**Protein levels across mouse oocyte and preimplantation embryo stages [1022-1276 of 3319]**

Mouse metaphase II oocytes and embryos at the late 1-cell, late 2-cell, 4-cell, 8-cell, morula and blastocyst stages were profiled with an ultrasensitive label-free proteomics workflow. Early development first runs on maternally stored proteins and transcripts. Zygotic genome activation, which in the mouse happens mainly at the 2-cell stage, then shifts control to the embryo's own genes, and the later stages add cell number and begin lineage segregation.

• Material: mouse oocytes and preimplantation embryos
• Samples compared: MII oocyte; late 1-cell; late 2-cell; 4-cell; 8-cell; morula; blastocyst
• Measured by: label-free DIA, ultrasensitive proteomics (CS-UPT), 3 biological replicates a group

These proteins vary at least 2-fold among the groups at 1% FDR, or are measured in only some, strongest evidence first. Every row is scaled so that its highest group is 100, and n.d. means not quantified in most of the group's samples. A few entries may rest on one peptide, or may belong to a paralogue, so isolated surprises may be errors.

Gene	MII oocyte	late 1-cell	late 2-cell	4-cell	8-cell	morula	blastocyst
Rab11fip1	20	27	42	59	89	100	89
Zc3h11a	n.d.	21	21	28	35	43	100
Akr1a1	69	81	79	100	82	82	29
Celf1	52	39	26	25	45	41	100
Zc3h3	90	100	13	17	26	37	85
Fam234a	34	28	32	33	39	52	100
Ptrh1	20	n.d.	35	33	88	48	100
Lama5	23	8	n.d.	n.d.	15	17	100
Vac14	90	93	100	99	100	81	36
Rbbp7	100	76	44	32	24	34	44
Snx18	100	91	92	80	83	70	28
Tulp3	93	100	81	64	42	39	32
Memo1	27	29	21	32	48	78	100
Prpf4	22	26	30	36	46	49	100
Acsf2	35	32	31	37	34	46	100
Arl6ip1	100	75	83	80	42	29	41
Lpcat4	78	100	60	54	24	20	56
Ywhaz	86	90	100	100	79	97	29
Sf3b3	45	37	36	41	53	72	100
Llgl1	30	30	26	27	39	61	100
Cops3	83	90	100	89	71	65	27
Pwwp3a	23	25	n.d.	32	56	100	99
Hm13	100	97	47	42	26	25	33
Tmx2	n.d.	n.d.	n.d.	n.d.	15	29	100
Gdap2	34	32	40	42	54	82	100
Ppfibp2	38	39	32	26	41	56	100
Ift22	76	100	61	48	32	38	21
Dppa2	n.d.	n.d.	16	34	68	89	100
Ndufb11	61	100	60	66	44	40	14
Wdr3	11	49	12	19	53	53	100
Gna13	27	26	27	21	28	23	100
Fbxo28	100	8	n.d.	n.d.	4	n.d.	21
Gigyf2	25	29	25	29	36	45	100
Psmd9	73	75	100	88	72	72	27
Bcas2	23	16	24	24	26	35	100
Usp33	29	23	27	28	50	69	100
Znf593	30	n.d.	9	17	32	74	100
Tra2b	45	40	34	37	48	62	100
Padi6	80	88	92	100	84	99	31
Rrp12	n.d.	9	17	33	76	81	100
Ube2k	87	73	92	100	81	82	33
Ubac2	93	100	48	48	35	27	41
Arhgap28	100	100	77	65	46	35	27
Arg2	78	82	93	100	80	88	34
Fasn	35	37	44	45	67	91	100
H2ac21	n.d.	n.d.	n.d.	n.d.	21	43	100
Bnip3	n.d.	n.d.	20	30	42	100	95
Eftud2	44	42	40	40	51	61	100
Cttnbp2nl	60	100	89	72	36	34	25
Mrpl14	27	25	27	19	26	42	100
Kpna7	100	65	51	53	54	39	21
Guf1	21	55	49	100	32	94	13
Eloc	98	96	96	100	74	74	30
Dnmt3a	100	91	40	40	30	32	38
Rnf181	39	44	28	25	21	31	100
Fbxo6	n.d.	n.d.	13	18	40	64	100
Daglb	90	95	100	97	88	86	34
Exosc5	33	30	31	40	49	78	100
Rbx1	83	79	100	94	77	64	27
Eif3e	37	32	35	38	58	83	100
Cdip1	51	63	100	73	27	n.d.	19
Baiap2	24	15	32	34	51	63	100
Tns3	7	100	n.d.	n.d.	3	n.d.	59
Ldha	72	77	90	100	87	82	31
Mocs3	25	39	42	54	60	100	92
Clptm1	100	86	55	49	32	28	81
Med30	100	66	47	34	23	25	38
Utp4	9	46	20	25	59	80	100
Btg4	100	20	20	11	7	n.d.	4
Lamc1	21	7	n.d.	n.d.	n.d.	22	100
Rgn	73	73	88	100	74	76	33
Hdgfl2	29	30	29	38	52	70	100
Tnpo3	23	19	23	48	68	77	100
Srfbp1	n.d.	n.d.	14	32	54	64	100
Atp13a3	22	32	29	27	49	60	100
Rrp36	15	15	18	15	21	23	100
Unc119b	30	30	60	89	100	84	58
Zfr	34	28	19	16	23	32	100
Dnmt1	90	90	97	100	96	87	30
Fxr2	100	89	53	41	32	28	39
Ddx49	n.d.	n.d.	7	6	50	63	100
Ampd3	77	88	100	89	94	82	30
Cbr3	77	84	93	100	89	74	15
Cdo1	89	82	100	97	87	81	32
Atxn2	18	23	15	15	29	53	100
Sltm	15	22	35	31	68	76	100
Wdr20	100	86	91	79	65	67	27
Nrxn1	n.d.	n.d.	100	86	58	n.d.	8
Prmt7	100	87	45	50	30	32	54
Nfyc	18	20	30	30	49	63	100
Mapk3	80	91	82	100	78	72	26
Snrpd2	35	31	34	43	53	58	100
Slx9	n.d.	n.d.	n.d.	17	36	47	100
Smarcd2	34	39	34	31	51	81	100
Rdx	88	80	90	100	75	80	35
Dhrs13	100	94	42	32	29	17	50
Mrps17	19	24	11	15	44	30	100
Trir	17	14	18	22	32	38	100
Rpl29	28	39	23	27	47	69	100
Grwd1	19	22	28	46	64	87	100
Pfn2	70	91	87	100	88	83	31
Cdkn2aip	25	35	43	44	44	53	100
Snrpd1	35	22	23	32	38	58	100
Fam151a	100	59	69	72	60	51	29
Slc45a3	90	90	91	100	72	60	23
Tpx2	100	37	33	32	38	55	73
Ccnb1	46	96	100	29	44	53	48
Myog	95	97	100	90	64	89	21
Rbm17	24	25	33	39	56	65	100
Gorasp1	16	16	10	45	88	100	91
Trim43c	n.d.	n.d.	13	26	87	100	37
Rchy1	72	100	73	50	33	31	27
Pde3a	93	99	100	100	89	68	31
Ddx52	n.d.	n.d.	27	24	54	68	100
Park7	84	84	98	100	74	82	33
Naa15	38	32	38	45	56	64	100
Srpra	36	33	32	33	39	41	100
Srrm1	27	28	29	26	36	45	100
Snrnp40	36	27	30	30	44	42	100
Sun1	45	38	29	36	62	78	100
Pycr3	66	85	100	94	82	74	28
Pnpo	81	100	73	77	46	50	24
Kmt2c	87	62	22	11	53	40	100
Paip1	100	89	75	76	59	51	27
Rnf141	86	100	46	45	19	17	25
Prkd1	74	100	92	88	72	59	23
Pex13	91	100	91	98	74	68	31
Galk1	34	33	42	39	53	70	100
Tex2	79	100	79	73	47	27	46
Snrnp200	35	26	28	26	43	51	100
Prkrip1	25	28	26	32	49	62	100
Kctd5	100	100	78	57	39	39	30
Retreg3	72	93	100	96	48	32	31
Eif4g1	59	56	37	39	56	65	100
Slc7a8	39	51	48	100	62	43	6
Surf6	n.d.	n.d.	7	26	53	81	100
Pabpc1	41	45	44	48	70	99	100
Dsg2	n.d.	n.d.	n.d.	n.d.	6	n.d.	100
Magoh	33	31	42	47	56	71	100
Zfand5	60	58	93	100	81	73	27
Ddx4	100	85	73	68	67	48	26
Adk	83	86	92	100	88	81	38
Amot	23	22	19	21	25	39	100
Ttc5	100	98	82	77	67	60	31
Atf6	100	76	n.d.	n.d.	22	n.d.	19
Timm10b	22	14	18	11	26	40	100
G3bp2	71	57	35	36	39	58	100
Mindy1	79	82	100	85	71	44	29
Ipcef1	74	100	96	87	79	68	23
Ttn	100	93	81	70	68	54	22
Prmt5	21	23	26	42	62	90	100
Dcakd	100	85	88	91	75	65	35
Grk2	n.d.	n.d.	n.d.	15	47	78	100
Srprb	57	54	35	34	31	40	100
Ski	94	90	100	98	90	78	35
Prpf8	41	32	31	30	53	58	100
Serf2	21	44	36	35	56	76	100
Gps1	87	89	94	100	93	87	36
Triqk	79	82	100	97	62	49	31
Carhsp1	80	86	100	95	61	78	27
Myh11	96	95	100	99	97	84	38
Gstt2	79	85	83	100	90	85	32
Pdp1	99	100	91	92	76	70	31
Rybp	7	23	35	26	38	33	100
Larp7	30	27	26	25	50	51	100
Ddx54	n.d.	n.d.	31	29	55	60	100
Vars1	39	35	40	38	49	48	100
Timm50	62	54	43	35	41	73	100
Pspc1	19	21	26	17	23	23	100
Spag7	41	47	32	26	36	46	100
Bcas3	24	15	34	20	34	75	100
Cdc27	54	60	20	29	56	67	100
Nbr1	100	95	55	45	41	42	32
Emc2	53	46	36	30	36	43	100
Mpp1	42	n.d.	12	8	19	27	100
Tmem186	16	13	19	10	37	35	100
Kif5b	33	43	39	39	52	59	100
Gadd45gip1	23	22	27	36	41	40	100
Ptpn12	21	21	22	18	30	53	100
Hic2	n.d.	n.d.	25	32	47	64	100
Med22	100	91	74	52	26	21	40
Steap3	n.d.	n.d.	n.d.	n.d.	19	43	100
Hmgn2	n.d.	n.d.	n.d.	9	21	31	100
Spast	93	100	94	81	67	52	38
Abce1	38	39	42	46	60	71	100
Rpap3	74	74	39	35	54	71	100
Plcb3	24	35	34	29	30	35	100
Atxn2l	51	75	35	34	42	54	100
Cdt1	100	36	28	23	24	31	40
Wdr73	35	22	38	52	76	100	86
Lsm1	82	92	93	100	81	78	31
Usp9x	100	82	91	77	72	53	25
Atl3	99	84	100	97	74	46	31
Akr7a2	79	79	86	100	85	86	34
Rps29	36	41	31	28	43	76	100
Gpx3	100	55	58	48	41	19	17
Prrc2a	55	56	26	30	41	54	100
Cecr2	100	99	37	34	39	40	46
Abhd16a	100	83	92	86	66	46	31
Slc35b2	82	97	84	100	79	71	26
Cnot6l	97	100	92	79	87	66	25
Dcaf13	n.d.	n.d.	n.d.	15	49	64	100
Slc12a2	27	32	35	50	72	100	65
Plekhf1	n.d.	n.d.	n.d.	n.d.	13	12	100
Pacsin2	100	88	98	100	86	75	39
Ubtd1	n.d.	n.d.	11	12	77	100	47
Mrpl39	26	25	25	25	51	37	100
Purb	24	28	25	35	43	53	100
Bscl2	100	76	75	73	68	50	10
Wipf1	n.d.	n.d.	n.d.	6	31	33	100
Sf3a3	35	34	32	35	43	61	100
Fbxo42	64	100	43	23	25	33	38
Mrpl13	28	32	30	21	36	33	100
Kif20a	100	56	42	33	35	43	67
Dipk2a	100	76	81	73	54	57	23
Phax	35	22	14	30	58	60	100
Mindy3	87	80	76	100	77	75	29
Srp14	32	39	41	35	46	56	100
Pole3	93	100	57	47	28	39	46
Resf1	88	100	42	28	28	24	39
Pgk1	75	83	98	100	90	87	36
Hspa14	36	42	28	29	44	56	100
Mrpl57	21	21	28	27	38	49	100
Mier3	40	63	30	45	100	97	70
Rcn2	100	80	74	71	25	19	28
Imp3	n.d.	n.d.	12	20	39	45	100
Pttg1	58	100	53	26	37	32	9
Atp6ap2	100	86	82	77	38	45	28
Rnpep	n.d.	n.d.	n.d.	20	34	43	100
Asf1b	100	77	47	41	37	34	26
Bpgm	76	93	94	100	78	84	26
Tom1l2	73	100	85	90	55	59	28
Pecr	86	79	90	100	97	100	35
Slc2a1	22	28	33	36	32	28	100
Cmtm6	12	46	59	46	26	44	100
Ooep	84	94	95	100	99	97	27
Prpf40a	45	33	28	28	59	58	100
Gcn1	38	37	36	33	48	54	100
Aurkb	n.d.	n.d.	13	20	41	38	100
Mob1b/Mob1a	37	33	57	59	80	100	83
Cdca2	n.d.	n.d.	7	22	n.d.	n.d.	100
Otub2	92	71	100	90	71	75	25
Arf5	100	63	85	99	83	68	23
Utp14a	n.d.	30	19	25	47	62	100
Cactin	20	n.d.	32	50	62	50	100
Arl15	5	n.d.	n.d.	19	29	62	100
Ubtf	n.d.	12	14	15	48	63	100
Jpt2	72	83	100	93	68	67	28
Tmem209	100	97	50	38	30	33	58
Igsf3	100	79	80	74	68	64	35
Ewsr1	29	24	26	28	34	34	100
Vmp1	29	28	31	29	49	42	100
Mrps28	34	41	42	45	54	86	100
Pex14	100	87	98	97	80	90	38
Gls	22	25	30	40	48	65	100